Mouse lung proteome in bleomycin-induced pulmonary fibrosis with and without osmundacetone treatment [1-394 of 788]

Whole lung tissue was taken from untreated mice, from mice given bleomycin, and from bleomycin-exposed mice that were also treated with osmundacetone. Bleomycin is an anticancer drug that damages the airway and alveolar epithelium. In rodents it triggers inflammation followed by collagen deposition, so it is the standard model of pulmonary fibrosis. Osmundacetone is a small phenolic natural product with reported antioxidant and anti-inflammatory activity, tested here as a possible antifibrotic agent.

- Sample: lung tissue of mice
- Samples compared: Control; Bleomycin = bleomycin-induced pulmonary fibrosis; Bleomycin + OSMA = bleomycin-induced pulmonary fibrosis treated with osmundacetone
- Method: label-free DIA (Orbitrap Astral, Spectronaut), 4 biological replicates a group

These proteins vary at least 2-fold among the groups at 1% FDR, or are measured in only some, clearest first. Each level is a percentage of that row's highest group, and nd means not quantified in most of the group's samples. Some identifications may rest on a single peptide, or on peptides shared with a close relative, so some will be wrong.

gene	protein name	Control	Bleomycin	Bleomycin + OSMA
Ankrd63	Ankyrin repeat domain-containing protein 63	100	<1	57
Ackr1	Atypical chemokine receptor 1	57	100	<1
Lrat	Lecithin retinol acyltransferase	100	<1	47
Tnfaip8l3	Tumor necrosis factor alpha-induced protein 8-like protein 3	47	<1	100
Hpcal4	Hippocalcin-like protein 4	100	<1	61
Ino80d	INO80 complex subunit D	92	100	<1
Q922M7	Ashwin	100	<1	78
Smpx	Small muscular protein	77	<1	100
Intu	Protein inturned	100	66	<1
Rsrp1	Arginine/serine-rich protein 1	100	<1	59
Cox19	Cytochrome c oxidase assembly protein COX19	68	100	<1
Cyp1b1	Cytochrome P450 1B1	nd	100	<1
Saa3	Serum amyloid A-3 protein	nd	100	<1
Stk33	Serine/threonine-protein kinase 33	100	<1	78
Rem2	GTP-binding protein REM 2	100	<1	91
Dcdc2	Doublecortin domain-containing protein 2	80	<1	100
Gins4	DNA replication complex GINS protein SLD5	62	100	<1
Gimap6	GTPase IMAP family member 6	100	86	<1
Efcab10	EF-hand calcium-binding domain-containing protein 10	92	<1	100
Gpr146	G-protein coupled receptor 146	53	100	<1
Sh3bp5l	SH3 domain-binding protein 5-like	100	<1	84
B3gnt8	UDP-GlcNAc:betaGal beta-1,3-N-acetylglucosaminyltransferase 8	100	90	<1
Inhba	Inhibin beta A chain	nd	100	<1
Pcbp4	Poly(rC)-binding protein 4	nd	100	<1
Ikzf5	Zinc finger protein Pegasus	63	100	<1
Serpina3f	Serine protease inhibitor A3F	nd	100	<1
Sp2	Transcription factor Sp2	100	<1	56
Gprc5b	G-protein coupled receptor family C group 5 member B	100	40	<1
Zfp36l2	mRNA decay activator protein ZFP36L2	nd	100	<1
Stum	Protein stum homolog	100	<1	67
Lsamp	Limbic system-associated membrane protein	100	<1	48
Ccn4	CCN family member 4	nd	100	<1
Ngrn	Neugrin	100	<1	71
Tnfsf18	Tumor necrosis factor ligand superfamily member 18	nd	100	<1
Malsu1	Mitochondrial assembly of ribosomal large subunit protein 1	nd	100	<1
Larp6	La-related protein 6	nd	100	<1
Klhl2	Kelch-like protein 2	nd	100	<1
Crebrf	CREB3 regulatory factor	78	<1	100
Rab37	Ras-related protein Rab-37	nd	<1	100
Fbf1	Fas-binding factor 1	100	<1	91
Faap100	Fanconi anemia core complex-associated protein 100	100	<1	53
Tent5a	Terminal nucleotidyltransferase 5A	nd	100	<1
Id1	DNA-binding protein inhibitor ID-1	nd	100	<1
Fam53b	Protein FAM53B	100	<1	32
Cyp4a12b	Cytochrome P450 4A12B	nd	<1	100
B4galt5	Beta-1,4-galactosyltransferase 5	nd	100	<1
Fam219b	Protein FAM219B	100	73	<1
Cckar	Cholecystokinin receptor type A	54	<1	100
Arv1	Protein ARV1	nd	100	<1
Lif	Leukemia inhibitory factor	nd	100	<1
Ddb2	DNA damage-binding protein 2	100	<1	82
Afp	Alpha-fetoprotein	nd	100	<1
Clcn2	Chloride channel protein 2	100	94	<1
Baz2b	Bromodomain adjacent to zinc finger domain protein 2B	nd	<1	100
Ccdc65	Dynein regulatory complex subunit 2	nd	<1	100
Rnf144a	E3 ubiquitin-protein ligase RNF144A	nd	<1	100
Mcrip2	MAPK regulated corepressor interacting protein 2	nd	<1	100
Tnc	Tenascin	2	100	14
Retnla	Resistin-like alpha	6	100	27
Arg1	Arginase-1	5	100	13
Serpina3n	Serine protease inhibitor A3N	11	100	19
Fcgr2	Low affinity immunoglobulin gamma Fc region receptor II	10	100	33
Nmes1	Normal mucosa of esophagus-specific gene 1 protein	8	100	47
Fbln2	Fibulin-2	10	100	14
Apcs	Serum amyloid P-component	6	100	11
Sfrp1	Secreted frizzled-related protein 1	7	100	28
Hpgds	Hematopoietic prostaglandin D synthase	7	100	35
Msr1	Macrophage scavenger receptor types I and II	6	100	26
Itih3	Inter-alpha-trypsin inhibitor heavy chain H3	17	100	28
Spp1	Osteopontin	9	100	36
Clec6a	C-type lectin domain family 6 member A	13	100	34
Cyp1a1	Cytochrome P450 1A1	100	16	89
Gpnmb	Transmembrane glycoprotein NMB	9	87	100
Fgb	Fibrinogen beta chain	18	100	22
Aox3	Aldehyde oxidase 3	100	18	59
Slc39a14	Metal cation symporter ZIP14	19	100	10
Cd68	Macrosialin	13	100	58
Slc37a2	Glucose-6-phosphate exchanger SLC37A2	12	100	44
Tspan18	Tetraspanin-18	100	14	44
Hpgd	15-hydroxyprostaglandin dehydrogenase [NAD(+)]	100	13	56
C1qa	Complement C1q subcomponent subunit A	20	100	38
Thrsp	Thyroid hormone-inducible hepatic protein	100	13	60
Ccr1	C-C chemokine receptor type 1	14	100	25
Emp2	Epithelial membrane protein 2	100	9	67
Cd200r1	Cell surface glycoprotein CD200 receptor 1	17	100	63
C1qb	Complement C1q subcomponent subunit B	20	100	40
Hsd11b2	11-beta-hydroxysteroid dehydrogenase type 2	15	100	58
C1qc	Complement C1q subcomponent subunit C	17	100	51
Ces1f	Carboxylesterase 1F	100	19	71
Ppp1r14c	Protein phosphatase 1 regulatory subunit 14C	100	22	58
Sftpc	Surfactant protein C	92	35	100
Acss1	Acetyl-coenzyme A synthetase 2-like, mitochondrial	100	26	64
Lyz1	Lysozyme C-1	86	16	100
Gpt	Alanine aminotransferase 1	100	23	85
Fga	Fibrinogen alpha chain	19	100	23
Bmp1	Bone morphogenetic protein 1	17	100	31
P3h1	Prolyl 3-hydroxylase 1	23	100	31
Fcgr3	Low affinity immunoglobulin gamma Fc region receptor III	15	100	40
Itih4	Inter alpha-trypsin inhibitor, heavy chain 4	23	100	33
Fkbp10	Peptidyl-prolyl cis-trans isomerase FKBP10	21	100	37
Mmp19	Matrix metalloproteinase-19	15	100	33
Hrg	Histidine-rich glycoprotein	18	100	36
Cldn4	Claudin-4	nd	100	16
Cpxm1	Probable carboxypeptidase X1	26	100	32
Npl	N-acetylneuraminate lyase	23	100	38
Cyp2f2	Cytochrome P450 2F2	100	27	63
Cd276	CD276 antigen	15	100	30
Cbr2	Carbonyl reductase [NADPH] 2	100	22	53
Scgb1a1	Uteroglobin	100	24	57
Crtap	Cartilage-associated protein	23	100	37
Cdo1	Cysteine dioxygenase type 1	100	20	56
Bhlhe40	Class E basic helix-loop-helix protein 40	nd	100	18
Mmp14	Matrix metalloproteinase-14	24	100	36
Mrc1	Macrophage mannose receptor 1	27	100	42
Mme	Neprilysin	100	27	63
Lilrb4a	Leukocyte immunoglobulin-like receptor subfamily B member 4A	17	100	38
Tppp3	Tubulin polymerization-promoting protein family member 3	100	26	64
Fn1	Fibronectin	13	100	30
Pla2g7	Platelet-activating factor acetylhydrolase	26	100	43
Aif1	Allograft inflammatory factor 1	22	100	51
Ifi204	Interferon-activable protein 204	25	100	50
S100a14	Protein S100-A14	21	100	41
Serpine1	Plasminogen activator inhibitor 1	24	100	22
Chsy3	Chondroitin sulfate synthase 3	20	100	28
Fgg	Fibrinogen gamma chain	20	100	27
Kdelr3	ER lumen protein-retaining receptor 3	24	100	31
Hmox1	Heme oxygenase 1	21	100	25
S100a4	Protein S100-A4	29	100	59
Piwil2	Piwi-like protein 2	100	26	54
Cir1	Corepressor interacting with RBPJ 1	100	13	87
Myo7a	Unconventional myosin-VIIa	30	100	37
Kng1	Kininogen-1	30	100	52
Cdkn1a	Cyclin-dependent kinase inhibitor 1	21	100	49
Reep6	Receptor expression-enhancing protein 6	100	31	79
Slc7a10	Asc-type amino acid transporter 1	100	23	75
Sulf1	Extracellular sulfatase Sulf-1	24	100	49
Tgfbi	Transforming growth factor-beta-induced protein ig-h3	24	100	31
Lox	Protein-lysine 6-oxidase	16	100	25
Epb41l4b	Band 4.1-like protein 4B	100	23	51
Ms4a4d	Membrane-spanning 4-domains subfamily A member 4D	100	22	64
Arl11	ADP-ribosylation factor-like protein 11	24	100	38
Zfp27	Zinc finger protein 27	100	29	58
Col12a1	Collagen alpha-1(XII) chain	19	100	27
Tigd5	Tigger transposable element derived 5	29	100	41
Cd109	CD109 antigen	32	100	45
Inmt	Indolethylamine N-methyltransferase	100	27	56
Lrrc25	Leucine-rich repeat-containing protein 25	29	100	30
Mup18	Major urinary protein 18	100	14	57
Itga8	Integrin alpha-8	100	32	60
Fst	Follistatin	17	100	27
Tubb3	Tubulin beta-3 chain	35	100	55
Stfa2	Stefin-2	20	100	19
Siglec1	Sialoadhesin	22	100	58
Lpcat2	Lysophosphatidylcholine acyltransferase 2	26	100	55
Ifi211	Interferon-activable protein 211	32	100	66
Mb	Myoglobin	100	13	83
Ca14	Carbonic anhydrase 14	100	34	53
Chi3l1	Chitinase-3-like protein 1	83	18	100
Mid1ip1	Mid1-interacting protein 1	100	32	94
Vtn	Vitronectin	32	100	37
Sec14l4	SEC14-like protein 4	100	29	60
Thbd	Thrombomodulin	100	26	50
Dclk1	Serine/threonine-protein kinase DCLK1	30	100	50
F13a1	Coagulation factor XIII A chain	28	100	38
Mgp	Matrix Gla protein	19	100	35
Pcolce2	Procollagen C-endopeptidase enhancer 2	100	28	75
Qsox1	Sulfhydryl oxidase 1	36	100	52
Slc16a11	Monocarboxylate transporter 11	100	21	56
Ltbp2	Latent-transforming growth factor beta-binding protein 2	25	100	39
Aebp1	Adipocyte enhancer-binding protein 1	35	100	43
Adamts2	A disintegrin and metalloproteinase with thrombospondin motifs 2	22	100	38
P10404	MLV-related proviral Env polyprotein	33	100	50
Dbn1	Drebrin	33	100	39
Aldh18a1	Delta-1-pyrroline-5-carboxylate synthase	32	100	53
Ccn2	CCN family member 2	32	100	32
Sntb1	Beta-1-syntrophin	100	34	66
Lgmn	Legumain	26	100	50
Ctsk	Cathepsin K	25	100	40
Serpine2	Glia-derived nexin	40	100	59
Ikbip	Inhibitor of nuclear factor kappa-B kinase-interacting protein	28	100	40
Trex1	Three-prime repair exonuclease 1	33	100	50
Timm17a	Mitochondrial import inner membrane translocase subunit Tim17-A	25	100	46
Cat	Catalase	100	39	77
Ocln	Occludin	100	33	63
Elapor1	Endosome/lysosome-associated apoptosis and autophagy regulator 1	100	36	75
Orm1	Alpha-1-acid glycoprotein 1	29	100	49
Ambp	Protein AMBP	36	100	47
Gstm1	Glutathione S-transferase Mu 1	100	33	69
Lifr	Leukemia inhibitory factor receptor	100	27	74
Cx3cl1	Fractalkine	100	30	78
Tppp	Tubulin polymerization-promoting protein	100	34	59
Cd14	Monocyte differentiation antigen CD14	35	100	62
Pld3	5'-3' exonuclease PLD3	34	100	73
Rrm1	Ribonucleoside-diphosphate reductase large subunit	39	100	53
Dab2	Disabled homolog 2	35	100	41
Il1rn	Interleukin-1 receptor antagonist protein	29	100	50
Cyp51a1	Lanosterol 14-alpha demethylase	31	100	43
Cpb2	Carboxypeptidase B2	30	100	43
Fgf1	Fibroblast growth factor 1	100	25	68
Fmo1	Flavin-containing monooxygenase 1	100	39	70
Fkbp5	Peptidyl-prolyl cis-trans isomerase FKBP5	38	100	51
Ces1	Liver carboxylesterase 1	100	32	55
Vipr2	Vasoactive intestinal polypeptide receptor 2	100	25	63
Rsrc2	Arginine/serine-rich coiled-coil protein 2	100	79	17
Efemp2	EGF-containing fibulin-like extracellular matrix protein 2	36	100	55
Rcn3	Reticulocalbin-3	30	100	60
Cyp7b1	Cytochrome P450 7B1	28	100	37
Tlr7	Toll-like receptor 7	23	100	63
Apobec1	C->U-editing enzyme APOBEC-1	29	100	51
Gzma	Granzyme A	92	29	100
Ncf2	Neutrophil cytosol factor 2	35	100	59
Fmod	Fibromodulin	18	100	56
Synm	Synemin	100	37	68
Lyz2	Lysozyme C-2	78	32	100
Bcl3	B-cell lymphoma 3 protein homolog	27	100	57
Lpl	Lipoprotein lipase	41	100	42
Parp3	Protein mono-ADP-ribosyltransferase PARP3	36	100	63
Cd180	CD180 antigen	29	100	73
Nnmt	Nicotinamide N-methyltransferase	28	100	39
Inf2	Inverted formin-2	39	100	55
Rmdn2	Regulator of microtubule dynamics protein 2	100	36	72
Ctss	Cathepsin S	29	98	100
Ednrb	Endothelin receptor type B	100	28	57
Kcnab2	Voltage-gated potassium channel subunit beta-2	36	100	76
Mest	Mesoderm-specific transcript protein	20	100	41
Clec14a	C-type lectin domain family 14 member A	100	37	68
Tst	Thiosulfate sulfurtransferase	100	32	60
Acsm1	Acyl-coenzyme A synthetase ACSM1, mitochondrial	100	30	58
Plxdc2	Plexin domain-containing protein 2	100	35	84
Cyth3	Cytohesin-3	100	41	68
C3	Complement C3	40	100	58
P4ha2	Prolyl 4-hydroxylase subunit alpha-2	37	100	55
Ldhb	L-lactate dehydrogenase B chain	100	41	80
Chl1	Neural cell adhesion molecule L1-like protein	25	100	31
Ctsd	Cathepsin D	28	90	100
Macrod1	ADP-ribose glycohydrolase MACROD1	100	36	66
Mmp2	72 kDa type IV collagenase	23	100	74
Tnfsf10	Tumor necrosis factor ligand superfamily member 10	100	34	78
Ca8	Carbonic anhydrase-related protein	100	44	92
Sh2b2	SH2B adapter protein 2	26	100	46
Olfml2a	Olfactomedin-like protein 2A	100	27	66
Mup2	Major urinary protein 2	100	18	76
Slc7a6	Y+L amino acid transporter 2	30	100	55
Grn	Progranulin	41	100	66
Tns1	Tensin-1	100	36	56
Cyp4b1	Cytochrome P450 4B1	100	36	59
Apoh	Beta-2-glycoprotein 1	34	100	60
Pllp	Plasmolipin	100	31	53
Fndc3b	Fibronectin type III domain-containing protein 3B	36	100	56
Acoxl	Acyl-coenzyme A oxidase-like protein	87	34	100
Nkx2-1	Homeobox protein Nkx-2.1	100	38	83
Uck2	Uridine-cytidine kinase 2	33	100	52
Cd248	Endosialin	42	100	45
A4galt	Lactosylceramide 4-alpha-galactosyltransferase	97	100	24
Gsta3	Glutathione S-transferase A3	100	34	63
Maob	Amine oxidase [flavin-containing] B	100	40	83
Slc7a8	Large neutral amino acids transporter small subunit 2	25	100	44
B4galt1	Beta-1,4-galactosyltransferase 1	42	100	62
Gsta2	Glutathione S-transferase A2	100	31	53
Zfp36	mRNA decay activator protein ZFP36	47	100	30
Osbpl6	Oxysterol-binding protein-related protein 6	100	38	65
Selenow	Selenoprotein W	100	54	30
Clca3a1	Calcium-activated chloride channel regulator 3A-1	31	100	48
Htra3	Serine protease HTRA3	40	100	30
Adgre1	Adhesion G protein-coupled receptor E1	28	100	65
Cyp39a1	24-hydroxycholesterol 7-alpha-hydroxylase	100	38	66
Col15a1	Collagen alpha-1(XV) chain	35	100	53
Tns2	Tensin-2	100	39	54
Fzd1	Frizzled-1	34	100	42
Loxl2	Lysyl oxidase homolog 2	27	100	33
Slc34a2	Sodium-dependent phosphate transport protein 2B	89	49	100
Fabp3	Fatty acid-binding protein, heart	100	22	76
Pycard	Apoptosis-associated speck-like protein containing a CARD	43	100	65
C1qtnf6	Complement C1q tumor necrosis factor-related protein 6	nd	100	26
Cyp4f3	Cytochrome P450 4F3	37	100	68
Cdkl5	Cyclin-dependent kinase-like 5	100	30	52
Skt	Sickle tail protein	100	39	68
Plg	Plasminogen	37	100	59
Acly	ATP-citrate synthase	100	46	88
Fkbp4	Peptidyl-prolyl cis-trans isomerase FKBP4	100	46	85
Ppic	Peptidyl-prolyl cis-trans isomerase C	35	100	57
Fetub	Fetuin-B	36	100	61
Enpp3	Ectonucleotide pyrophosphatase/phosphodiesterase family member 3	100	33	94
Trmt61a	tRNA (adenine(58)-N(1))-methyltransferase catalytic subunit TRMT61A	34	100	60
Orm2	Alpha-1-acid glycoprotein 2	24	100	35
Por	NADPH--cytochrome P450 reductase	100	39	70
Ctsb	Cathepsin B	36	100	75
Tpgs1	Tubulin polyglutamylase complex subunit 1	32	100	53
Gfpt2	Glutamine--fructose-6-phosphate aminotransferase [isomerizing] 2	34	100	49
Cfi	Complement factor I	36	100	71
Rtn4rl2	Reticulon-4 receptor-like 2	45	100	35
Lrrc1	Leucine-rich repeat-containing protein 1	100	37	68
P3h3	Prolyl 3-hydroxylase 3	38	100	51
Ecm1	Extracellular matrix protein 1	32	100	34
Dpep1	Dipeptidase 1	100	35	72
Il1r1	Interleukin-1 receptor type 1	32	100	38
Sting1	Stimulator of interferon genes protein	39	100	62
Rpl22l1	Ribosomal protein eL22-like 1	43	100	26
Gpx7	Glutathione peroxidase 7	38	100	72
Enpep	Glutamyl aminopeptidase	100	42	78
Itga5	Integrin alpha-5	38	100	42
Fscn1	Fascin	35	100	55
Gprc5a	Retinoic acid-induced protein 3	100	38	64
Aldh1a7	Aldehyde dehydrogenase, cytosolic 1	100	42	75
Hexb	Beta-hexosaminidase subunit beta	37	100	77
Grin3a	Glutamate receptor ionotropic, NMDA 3A	100	29	57
Man2a1	Alpha-mannosidase 2	44	100	61
Aldh1a1	Aldehyde dehydrogenase 1A1	100	39	70
Plod3	Multifunctional procollagen lysine hydroxylase and glycosyltransferase LH3	42	100	58
Fmo3	Flavin-containing monooxygenase 3	100	27	57
Nrcam	Neuronal cell adhesion molecule	33	100	43
Vav1	Proto-oncogene vav	42	100	71
Rtkn2	Rhotekin-2	100	28	53
Fmo5	Flavin-containing monooxygenase 5	100	43	76
Lbp	Lipopolysaccharide-binding protein	34	100	40
Lgi3	Leucine-rich repeat LGI family member 3	80	32	100
Slc6a2	Sodium-dependent noradrenaline transporter	100	34	55
Ppp1r1b	Protein phosphatase 1 regulatory subunit 1B	100	23	76
Pla1a	Phospholipase A1 member A	43	100	28
Hkdc1	Hexokinase HKDC1	24	65	100
Chia	Acidic mammalian chitinase	100	34	93
Leprotl1	Leptin receptor overlapping transcript-like 1	100	23	68
Plpp3	Phospholipid phosphatase 3	100	45	81
Ptx3	Pentraxin-related protein PTX3	nd	100	33
Tmem247	Transmembrane protein 247	100	30	39
Cyp2b19	Cytochrome P450 2B19	100	36	69
Adh7	All-trans-retinol dehydrogenase [NAD(+)] ADH7	100	27	87
Sfn	14-3-3 protein sigma	37	100	77
Iyd	Iodotyrosine deiodinase 1	100	34	49
Ager	Advanced glycosylation end product-specific receptor	100	37	63
Arg2	Arginase-2, mitochondrial	33	100	93
Slc36a1	Proton-coupled amino acid transporter 1	28	100	53
Cyp2b10	Cytochrome P450 2B10	100	37	69
Tspan2	Tetraspanin-2	99	27	100
Rab11fip5	Rab11 family-interacting protein 5	43	100	59
Ca13	Carbonic anhydrase 13	32	100	41
Fcgr1	High affinity immunoglobulin gamma Fc receptor I	34	100	54
Mfap5	Microfibrillar-associated protein 5	30	100	44
Rilp	Rab-interacting lysosomal protein	100	38	82
D8Ertd738e	Leydig cell tumor 10 kDa protein homolog	100	38	86
Itgb2	Integrin beta-2	46	100	78
Cobl	Protein cordon-bleu	100	44	89
Agt	Angiotensinogen	40	100	72
Ctsa	Lysosomal protective protein	40	100	72
Pkp2	Plakophilin-2	100	43	79
Plod2	Procollagen-lysine,2-oxoglutarate 5-dioxygenase 2	42	100	43
Lamp3	Lysosome-associated membrane glycoprotein 3	78	37	100
Fasn	Fatty acid synthase	77	46	100
Scamp5	Secretory carrier-associated membrane protein 5	31	100	76
Slc29a3	Equilibrative nucleoside transporter 3	30	100	71
Patj	InaD-like protein	100	38	70
Lgals3bp	Galectin-3-binding protein	38	100	61
Ccl9	C-C motif chemokine 9	28	100	30
Ppp1r14a	Protein phosphatase 1 regulatory subunit 14A	100	38	64
Emilin2	EMILIN-2	30	100	43
Aldh6a1	Methylmalonate-semialdehyde/malonate-semialdehyde dehydrogenase [acylating], mitochondrial	100	41	65
Crp	C-reactive protein	36	100	59
Gatm	Glycine amidinotransferase, mitochondrial	33	100	61
Mapt	Microtubule-associated protein tau	100	40	58
Cdk1	Cyclin-dependent kinase 1	24	100	40
Nckap1l	Nck-associated protein 1-like	47	100	81
Rab3il1	Guanine nucleotide exchange factor for Rab-3A	41	100	62
Cldn5	Claudin-5	100	39	64
Mal2	Protein MAL2	100	37	66
Q91Z58	Uncharacterized protein C6orf132 homolog	100	38	76
Acp5	Tartrate-resistant acid phosphatase type 5	36	100	93
Tlr2	Toll-like receptor 2	45	100	70
Npr1	Atrial natriuretic peptide receptor 1	100	47	77
Slc20a2	Sodium-dependent phosphate transporter 2	36	100	48
Sytl2	Synaptotagmin-like protein 2	100	38	68
Ctsh	Pro-cathepsin H	41	100	86
Fstl1	Follistatin-related protein 1	31	100	33
Litaf	Lipopolysaccharide-induced tumor necrosis factor-alpha factor homolog	42	100	43
Plgrkt	Plasminogen receptor (KT)	41	100	81
Efnb2	Ephrin-B2	100	39	54
Nsa2	Ribosome biogenesis protein NSA2 homolog	39	100	43
Sparcl1	SPARC-like protein 1	49	100	48
Akap12	A-kinase anchor protein 12	100	47	64
Glp1r	Glucagon-like peptide 1 receptor	100	32	75
Cavin2	Caveolae-associated protein 2	100	39	57
Dpp4	Dipeptidyl peptidase 4	100	45	92
Gipc2	PDZ domain-containing protein GIPC2	100	46	79
Brca2	Breast cancer type 2 susceptibility protein homolog	100	47	28
Golim4	Golgi integral membrane protein 4	48	100	58
Pgm5	Phosphoglucomutase-like protein 5	100	38	80
Pxmp2	Peroxisomal membrane protein 2	100	29	85
Adamts1	A disintegrin and metalloproteinase with thrombospondin motifs 1	35	100	43
Clec7a	C-type lectin domain family 7 member A	31	100	79
Cdh5	Cadherin-5	100	42	66
Dpysl5	Dihydropyrimidinase-related protein 5	100	38	59
Prss8	Prostasin	94	32	100
Aqp5	Aquaporin-5	100	42	49
Rbm3	RNA-binding protein 3	38	100	41
Stmnd1	Stathmin domain-containing protein 1	100	36	59

The acute-phase and inflammatory proteins serum amyloid A-3 and Serpina3f, along with activin A (Inhba) and Cyp1b1, were not detected in control lungs and peak after bleomycin. All four are lower with osmundacetone. The club-cell secretory protein Scgb1a1 runs the opposite way: highest in controls, lowest after bleomycin and partly restored with treatment, consistent with airway epithelial injury. Thrombospondin-4 stays high in both bleomycin groups, and many of the other most variable proteins are low-abundance ones with less interpretable patterns.